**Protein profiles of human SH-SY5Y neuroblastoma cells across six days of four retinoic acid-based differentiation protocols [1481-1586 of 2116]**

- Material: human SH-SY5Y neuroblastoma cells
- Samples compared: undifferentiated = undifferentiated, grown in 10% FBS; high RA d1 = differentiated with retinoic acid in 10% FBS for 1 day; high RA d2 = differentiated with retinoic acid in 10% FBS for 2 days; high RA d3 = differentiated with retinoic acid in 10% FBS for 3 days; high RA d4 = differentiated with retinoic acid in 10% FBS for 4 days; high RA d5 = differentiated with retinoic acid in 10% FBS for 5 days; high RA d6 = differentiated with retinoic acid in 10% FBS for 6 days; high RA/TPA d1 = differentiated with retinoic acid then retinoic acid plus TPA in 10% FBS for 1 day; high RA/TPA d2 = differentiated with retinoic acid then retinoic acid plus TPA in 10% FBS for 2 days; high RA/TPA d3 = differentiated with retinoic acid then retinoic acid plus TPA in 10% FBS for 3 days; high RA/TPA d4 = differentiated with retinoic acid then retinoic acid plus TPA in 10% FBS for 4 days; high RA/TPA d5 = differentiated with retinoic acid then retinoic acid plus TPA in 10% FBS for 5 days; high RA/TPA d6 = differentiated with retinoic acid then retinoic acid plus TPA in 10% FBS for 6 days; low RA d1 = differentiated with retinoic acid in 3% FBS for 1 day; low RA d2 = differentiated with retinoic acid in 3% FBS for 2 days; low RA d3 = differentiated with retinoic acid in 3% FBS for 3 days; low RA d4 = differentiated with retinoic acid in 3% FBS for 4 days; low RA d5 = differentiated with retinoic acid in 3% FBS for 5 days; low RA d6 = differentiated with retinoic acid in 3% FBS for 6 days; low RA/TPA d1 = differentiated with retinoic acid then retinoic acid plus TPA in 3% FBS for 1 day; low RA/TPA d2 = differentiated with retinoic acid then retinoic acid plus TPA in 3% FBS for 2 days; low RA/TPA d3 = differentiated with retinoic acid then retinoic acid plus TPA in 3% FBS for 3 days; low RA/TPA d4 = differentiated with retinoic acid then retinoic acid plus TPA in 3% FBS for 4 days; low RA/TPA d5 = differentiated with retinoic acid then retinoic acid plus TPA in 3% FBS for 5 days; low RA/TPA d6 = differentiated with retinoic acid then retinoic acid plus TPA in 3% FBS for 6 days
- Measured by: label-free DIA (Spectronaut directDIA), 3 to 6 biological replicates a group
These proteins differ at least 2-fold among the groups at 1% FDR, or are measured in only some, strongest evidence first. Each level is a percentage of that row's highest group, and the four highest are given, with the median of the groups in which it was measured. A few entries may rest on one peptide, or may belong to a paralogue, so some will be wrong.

- ACAD9 – Complex I assembly factor ACAD9, mitochondrial: high RA d6 (100), low RA/TPA d6 (94), high RA d4 (91), high RA/TPA d6 (88), median of 25 (76)
- YPEL5 – Protein yippee-like 5: high RA/TPA d3 (100), high RA d4 (83), low RA/TPA d2 (83), low RA/TPA d3 (77), median of 25 (55)
- NDUFA10 – NADH dehydrogenase [ubiquinone] 1 alpha subcomplex subunit 10, mitochondrial: high RA d6 (100), high RA d4 (94), high RA d3 (86), low RA d3 (84), median of 25 (71)
- RNF14 – E3 ubiquitin-protein ligase RNF14: low RA/TPA d2 (100), low RA d4 (99), undifferentiated (98), low RA d1 (89), median of 25 (69)
- RALA – Ras-related protein Ral-A: high RA d6 (100), high RA d3 (90), low RA d1 (84), low RA d5 (77), median of 25 (61)
- GNAQ – Guanine nucleotide-binding protein G(q) subunit alpha: low RA d5 (100), high RA d6 (91), high RA d3 (89), low RA d6 (82), median of 25 (64)
- BARGIN – Bargin: low RA/TPA d4 (100), high RA/TPA d4 (99), low RA/TPA d5 (95), low RA d2 (85), median of 25 (70)
- RASSF8 – Ras association domain-containing protein 8: low RA/TPA d5 (100), low RA/TPA d4 (90), high RA d5 (82), high RA/TPA d4 (73), median of 23 (33)
- HAND1 – Heart- and neural crest derivatives-expressed protein 1: high RA/TPA d5 (100), high RA/TPA d6 (97), undifferentiated (80), high RA d2 (77), median of 25 (65)
- SLC1A5 – Neutral amino acid transporter B(0): high RA d1 (100), high RA/TPA d1 (85), high RA d6 (81), high RA d5 (80), median of 25 (57)
- ECHDC1 – Ethylmalonyl-CoA decarboxylase: low RA/TPA d1 (100), undifferentiated (97), low RA d2 (96), high RA d4 (94), median of 25 (68)
- EEA1 – Early endosome antigen 1: high RA/TPA d5 (100), high RA/TPA d4 (100), high RA/TPA d6 (89), low RA/TPA d4 (79), median of 25 (62)
- GINS1 – DNA replication complex GINS protein PSF1: low RA d6 (100), low RA d4 (82), high RA d1 (81), low RA d5 (78), median of 25 (63)
- PIGBOS1 – Protein PIGBOS1: high RA d4 (100), low RA d2 (99), high RA/TPA d3 (87), low RA d5 (87), median of 25 (73)
- VLDLR – Very low-density lipoprotein receptor: high RA d5 (100), high RA d6 (91), low RA d1 (83), high RA/TPA d2 (74), median of 22 (51)
- ATAD2B – ATPase family AAA domain-containing protein 2B: low RA d6 (100), high RA d1 (85), high RA d5 (81), undifferentiated (75), median of 25 (56)
- CYB5R3 – NADH-cytochrome b5 reductase 3: high RA d3 (100), high RA d6 (62), high RA/TPA d6 (52), low RA d6 (43), median of 25 (28)
- DTNA – Dystrobrevin alpha: low RA d3 (100), low RA/TPA d2 (99), high RA/TPA d2 (93), low RA d4 (92), median of 25 (68)
- DCAF8 – DDB1- and CUL4-associated factor 8: high RA/TPA d6 (100), low RA/TPA d6 (91), high RA/TPA d5 (86), high RA/TPA d2 (78), median of 25 (65)
- EBNA1BP2 – Probable rRNA-processing protein EBP2: undifferentiated (100), high RA d1 (91), low RA d1 (86), high RA/TPA d4 (75), median of 25 (57)
- ADO – 2-aminoethanethiol dioxygenase: low RA/TPA d4 (100), high RA/TPA d4 (92), low RA/TPA d2 (87), high RA d4 (85), median of 25 (83)
- HTRA1 – Serine protease HTRA1: high RA d6 (100), low RA/TPA d3 (95), low RA/TPA d5 (88), low RA/TPA d4 (87), median of 25 (62)
- HIBADH – 3-hydroxyisobutyrate dehydrogenase, mitochondrial: high RA d4 (100), high RA d6 (98), high RA/TPA d3 (86), high RA d3 (85), median of 25 (73)
- CDCA7L – Cell division cycle-associated 7-like protein: high RA d1 (100), high RA/TPA d1 (91), undifferentiated (77), high RA d3 (65), median of 25 (38)
- PRORP – Mitochondrial ribonuclease P catalytic subunit: high RA d6 (100), high RA d3 (87), high RA/TPA d6 (86), high RA/TPA d2 (79), median of 25 (57)
- ZC3HAV1L – Zinc finger CCCH-type antiviral protein 1-like: high RA/TPA d4 (100), low RA/TPA d4 (99), high RA/TPA d1 (96), low RA/TPA d3 (91), median of 25 (78)
- PDS5A – Sister chromatid cohesion protein PDS5 homolog A: high RA d2 (100), high RA/TPA d6 (99), high RA d5 (97), high RA/TPA d5 (96), median of 25 (73)
- ITPR1 – Inositol 1,4,5-trisphosphate-gated calcium channel ITPR1: high RA d3 (100), high RA d6 (72), high RA/TPA d6 (67), low RA d6 (64), median of 25 (36)
- SLC7A5 – Large neutral amino acids transporter small subunit 1: low RA/TPA d1 (100), low RA d1 (98), high RA d1 (92), high RA/TPA d1 (89), median of 25 (69)
- CCDC127 – Coiled-coil domain-containing protein 127: low RA d2 (100), low RA d6 (99), high RA d6 (95), low RA d3 (94), median of 25 (78)
- BICD2 – Protein bicaudal D homolog 2: high RA d1 (100), high RA d4 (85), undifferentiated (82), high RA/TPA d1 (81), median of 25 (61)
- HDAC6 – Protein deacetylase HDAC6: low RA d5 (100), low RA d6 (86), low RA/TPA d6 (79), high RA/TPA d6 (76), median of 25 (65)
- SF3B1 – Splicing factor 3B subunit 1: high RA/TPA d6 (100), high RA/TPA d5 (91), high RA d6 (84), high RA d5 (83), median of 25 (63)
- COMMD6 – COMM domain-containing protein 6: low RA/TPA d1 (100), low RA/TPA d5 (84), low RA d3 (82), low RA/TPA d6 (81), median of 25 (59)
- TRAPPC11 – Trafficking protein particle complex subunit 11: low RA d3 (100), high RA d5 (95), low RA/TPA d3 (91), high RA d3 (90), median of 25 (71)
- SPARC – SPARC: high RA/TPA d2 (100), high RA/TPA d1 (98), high RA/TPA d3 (98), low RA d3 (97), median of 25 (76)
- ESYT2 – Extended synaptotagmin-2: high RA d6 (100), high RA d3 (84), high RA/TPA d6 (67), high RA d5 (61), median of 25 (43)
- MTCH2 – Mitochondrial carrier homolog 2: high RA d3 (100), high RA d4 (89), high RA/TPA d2 (86), high RA d6 (83), median of 25 (64)
- TEX10 – Testis-expressed protein 10: high RA/TPA d6 (100), high RA d5 (87), high RA d6 (84), low RA d6 (80), median of 25 (62)
- RAP1GAP2 – Rap1 GTPase-activating protein 2: high RA d2 (100), high RA/TPA d6 (96), high RA d3 (95), high RA d5 (95), median of 25 (65)
- GADL1 – Acidic amino acid decarboxylase GADL1: high RA/TPA d5 (100), high RA/TPA d6 (100), high RA/TPA d4 (99), high RA d1 (98), median of 25 (72)
- CCNT1 – Cyclin-T1: high RA d3 (100), high RA/TPA d3 (92), high RA/TPA d4 (87), high RA d5 (87), median of 25 (72)
- ARG1 – Arginase-1: high RA d1 (100), high RA/TPA d6 (94), high RA d5 (94), undifferentiated (94), median of 25 (70)
- CIRBP – Cold-inducible RNA-binding protein: low RA d6 (100), high RA/TPA d4 (99), high RA/TPA d5 (96), low RA/TPA d5 (96), median of 25 (82)
- BPNT2 – Golgi-resident adenosine 3',5'-bisphosphate 3'-phosphatase: high RA d6 (100), low RA d6 (73), high RA d5 (72), high RA d2 (71), median of 25 (53)
- DHODH – Dihydroorotate dehydrogenase (quinone), mitochondrial: high RA d6 (100), low RA d2 (90), high RA d3 (85), low RA d3 (85), median of 25 (72)
- FTSJ1 – tRNA (cytidine(32)/guanosine(34)-2'-O)-methyltransferase: low RA d5 (100), high RA/TPA d2 (94), low RA/TPA d2 (71), high RA/TPA d3 (61), median of 9 (54)
- FUNDC2 – FUN14 domain-containing protein 2: high RA d3 (100), high RA d6 (97), low RA d1 (87), high RA/TPA d1 (67), median of 25 (47)
- STX1A – Syntaxin-1A: low RA d6 (100), low RA d5 (94), high RA d6 (92), low RA d3 (91), median of 25 (70)
- TLE1 – Transducin-like enhancer protein 1: undifferentiated (100), high RA/TPA d1 (88), high RA d1 (76), high RA/TPA d5 (70), median of 25 (46)
- SMC5 – Structural maintenance of chromosomes protein 5: high RA d5 (100), high RA d6 (96), high RA d3 (95), low RA d6 (93), median of 25 (42)
- MTFR2 – Mitochondrial fission regulator 2: high RA d1 (100), low RA d1 (80), high RA/TPA d4 (74), high RA d4 (71), median of 21 (55)
- ILVBL – 2-hydroxyacyl-CoA lyase 2: high RA d3 (100), high RA/TPA d2 (80), low RA d2 (74), low RA d3 (72), median of 25 (57)
- MCAT – Malonyl-CoA-acyl carrier protein transacylase, mitochondrial: high RA d6 (100), high RA d2 (96), low RA d2 (84), high RA/TPA d6 (83), median of 25 (62)
- UTP20 – Small subunit processome component 20 homolog: low RA d1 (100), high RA d3 (90), low RA d6 (71), high RA d6 (71), median of 25 (46)
- ERAP1 – Endoplasmic reticulum aminopeptidase 1: low RA/TPA d1 (100), high RA/TPA d6 (91), high RA/TPA d5 (83), high RA d6 (81), median of 25 (70)
- KANSL3 – KAT8 regulatory NSL complex subunit 3: high RA d1 (100), high RA d5 (88), high RA d6 (81), low RA/TPA d2 (81), median of 25 (64)
- FAM20B – Glycosaminoglycan xylosylkinase: high RA d6 (100), high RA d3 (54), high RA d5 (53), low RA d6 (52), median of 25 (38)
- ALG2 – Alpha-1,3/1,6-mannosyltransferase ALG2: high RA d5 (100), high RA d6 (91), high RA/TPA d6 (88), low RA d3 (85), median of 25 (65)
- TOMM20 – Mitochondrial import receptor subunit TOM20 homolog: high RA d5 (100), low RA d6 (92), high RA d6 (91), high RA d3 (90), median of 25 (62)
- STOML2 – Stomatin-like protein 2, mitochondrial: high RA d4 (100), low RA/TPA d6 (100), low RA/TPA d1 (99), high RA d6 (95), median of 25 (75)
- EPHX1 – Epoxide hydrolase 1: low RA d6 (100), high RA d6 (82), high RA/TPA d6 (70), high RA/TPA d5 (68), median of 25 (43)
- TRIOBP – TRIO and F-actin-binding protein: high RA d6 (100), high RA d5 (76), low RA/TPA d6 (75), low RA/TPA d5 (74), median of 25 (63)
- SPRY4 – Protein sprouty homolog 4: high RA/TPA d5 (100), high RA/TPA d6 (95), high RA d4 (94), low RA/TPA d6 (86), median of 25 (44)
- TTC8 – Tetratricopeptide repeat domain 8 isoform 3: high RA/TPA d4 (100), low RA d6 (70), high RA/TPA d6 (65), high RA/TPA d3 (62), median of 25 (51)
- MANBAL – Protein MANBAL: high RA d6 (100), high RA d3 (93), high RA/TPA d6 (78), low RA d2 (77), median of 25 (56)
- ARHGEF40 – Rho guanine nucleotide exchange factor 40: high RA/TPA d4 (100), low RA/TPA d4 (92), low RA d2 (92), low RA/TPA d2 (88), median of 25 (72)
- SLC8A3 – Sodium/calcium exchanger 3: low RA d2 (100), low RA d3 (81), high RA d2 (75), low RA d4 (73), median of 25 (60)
- FKBP9 – Peptidyl-prolyl cis-trans isomerase FKBP9: high RA d6 (100), low RA/TPA d6 (89), high RA/TPA d6 (86), low RA d6 (84), median of 25 (68)
- NUDT4B/NUDT4 – Diphosphoinositol polyphosphate phosphohydrolase NUDT4B: high RA/TPA d3 (100), low RA/TPA d1 (93), high RA/TPA d1 (90), undifferentiated (83), median of 25 (57)
- NDUFS8 – NADH dehydrogenase [ubiquinone] iron-sulfur protein 8, mitochondrial: low RA/TPA d6 (100), high RA d4 (92), low RA/TPA d1 (91), low RA d6 (88), median of 25 (76)
- PDHX – Pyruvate dehydrogenase protein X component, mitochondrial: high RA d6 (100), high RA d4 (98), low RA/TPA d6 (97), high RA/TPA d6 (95), median of 25 (78)
- CAMK2G – Calcium/calmodulin-dependent protein kinase type II subunit gamma: high RA/TPA d3 (100), low RA d5 (93), low RA d4 (92), low RA/TPA d3 (86), median of 25 (63)
- DNASE2 – Deoxyribonuclease-2-alpha: high RA d6 (100), low RA d6 (86), low RA/TPA d3 (77), high RA d5 (76), median of 25 (64)
- UNK – RING finger protein unkempt homolog: low RA d6 (100), low RA/TPA d6 (87), high RA/TPA d4 (85), high RA/TPA d6 (84), median of 25 (68)
- TRRAP – Transformation/transcription domain-associated protein: high RA d5 (100), high RA d6 (98), low RA d6 (96), high RA/TPA d6 (84), median of 25 (64)
- ACAT1 – Acetyl-CoA acetyltransferase, mitochondrial: high RA d4 (100), high RA d6 (92), high RA d3 (88), low RA d2 (81), median of 25 (66)
- MAP6 – Microtubule-associated protein 6: low RA d6 (100), low RA d2 (86), low RA/TPA d5 (56), low RA/TPA d4 (55), median of 25 (43)
- TSEN15 – tRNA-splicing endonuclease subunit Sen15: high RA/TPA d1 (100), undifferentiated (92), low RA/TPA d1 (86), low RA/TPA d2 (84), median of 25 (62)
- ELN – Elastin: low RA d6 (100), low RA/TPA d4 (97), low RA/TPA d3 (96), low RA d5 (88), median of 25 (71)
- PLBD2 – Putative phospholipase B-like 2: high RA d6 (100), low RA d6 (95), high RA d5 (78), high RA/TPA d6 (78), median of 25 (66)
- PRMT6 – Protein arginine N-methyltransferase 6: undifferentiated (100), high RA/TPA d1 (98), low RA d3 (97), low RA/TPA d1 (97), median of 25 (83)
- MCM5 – DNA replication licensing factor MCM5: low RA d6 (100), high RA d1 (82), undifferentiated (80), low RA d5 (78), median of 25 (61)
- ITM2C – Integral membrane protein 2C: high RA/TPA d6 (100), high RA d6 (96), high RA d5 (86), high RA d2 (74), median of 25 (54)
- ABCA3 – Phospholipid-transporting ATPase ABCA3: high RA d6 (100), low RA d5 (71), low RA/TPA d5 (65), low RA d6 (63), median of 25 (47)
- NKAPL/NKAP – NKAP-like protein: undifferentiated (100), low RA/TPA d4 (94), high RA/TPA d4 (92), low RA d1 (91), median of 25 (72)
- CORO1C – Coronin-1C: high RA/TPA d6 (100), high RA/TPA d5 (91), high RA d6 (89), low RA d6 (82), median of 25 (65)
- PIK3C2A – Phosphatidylinositol 4-phosphate 3-kinase C2 domain-containing subunit alpha: high RA d6 (100), low RA d6 (99), low RA d2 (92), high RA d5 (86), median of 25 (68)
- RPS27A – Ubiquitin-ribosomal protein eS31 fusion protein: low RA/TPA d1 (100), high RA/TPA d1 (90), undifferentiated (84), low RA/TPA d2 (82), median of 25 (74)
- METTL2B – tRNA N(3)-cytidine methyltransferase METTL2B: undifferentiated (100), high RA/TPA d4 (83), high RA d1 (78), low RA/TPA d2 (71), median of 25 (56)
- DTL – Denticleless protein homolog: high RA/TPA d4 (100), high RA/TPA d1 (96), undifferentiated (89), high RA d1 (78), median of 25 (60)
- RTN3 – Reticulon-3: high RA d3 (100), high RA/TPA d6 (81), low RA d6 (75), high RA d5 (74), median of 25 (56)
- POLD3 – DNA polymerase delta subunit 3: high RA d1 (100), high RA/TPA d1 (82), low RA d1 (76), undifferentiated (76), median of 25 (57)
- EIF3K – Eukaryotic translation initiation factor 3 subunit K: high RA/TPA d1 (100), high RA/TPA d2 (86), low RA/TPA d1 (84), low RA d5 (83), median of 25 (68)
- MPST – 3-mercaptopyruvate sulfurtransferase: low RA/TPA d1 (100), high RA/TPA d1 (95), undifferentiated (91), low RA d3 (79), median of 25 (70)
- GAR1 – H/ACA ribonucleoprotein complex subunit 1: undifferentiated (100), low RA d1 (83), high RA/TPA d1 (77), low RA/TPA d1 (77), median of 25 (62)
- COX7A2L – Cytochrome c oxidase subunit 7A2-like, mitochondrial: low RA d4 (100), low RA d6 (100), low RA/TPA d6 (88), low RA d5 (88), median of 25 (71)
- EIF4E2 – Eukaryotic translation initiation factor 4E type 2: high RA/TPA d1 (100), low RA/TPA d1 (89), low RA/TPA d2 (81), low RA d4 (80), median of 25 (67)
- UTP4 – U3 small nucleolar RNA-associated protein 4 homolog: high RA d5 (100), high RA/TPA d5 (93), high RA d1 (91), high RA d6 (78), median of 25 (61)
- AAMDC – Mth938 domain-containing protein: high RA/TPA d5 (100), high RA/TPA d6 (91), low RA/TPA d6 (85), high RA/TPA d3 (79), median of 25 (61)
- MEA1 – Male-enhanced antigen 1: high RA/TPA d1 (100), low RA/TPA d1 (86), low RA d3 (81), low RA/TPA d2 (74), median of 25 (55)
- TENM3 – Teneurin-3: high RA d6 (100), high RA d3 (81), low RA d5 (80), high RA/TPA d3 (78), median of 25 (69)
- ANP32A – Acidic leucine-rich nuclear phosphoprotein 32 family member A: high RA/TPA d3 (100), low RA/TPA d2 (100), low RA d4 (97), low RA/TPA d3 (96), median of 25 (79)
- DDX27 – Probable ATP-dependent RNA helicase DDX27: low RA d1 (100), high RA d1 (99), undifferentiated (90), high RA d5 (80), median of 25 (64)
- QSOX2 – Sulfhydryl oxidase 2: high RA d6 (100), low RA d6 (78), high RA/TPA d3 (72), high RA d5 (71), median of 25 (56)
- MANBA – Beta-mannosidase: high RA d6 (100), low RA d5 (98), low RA/TPA d6 (96), low RA d4 (91), median of 25 (66)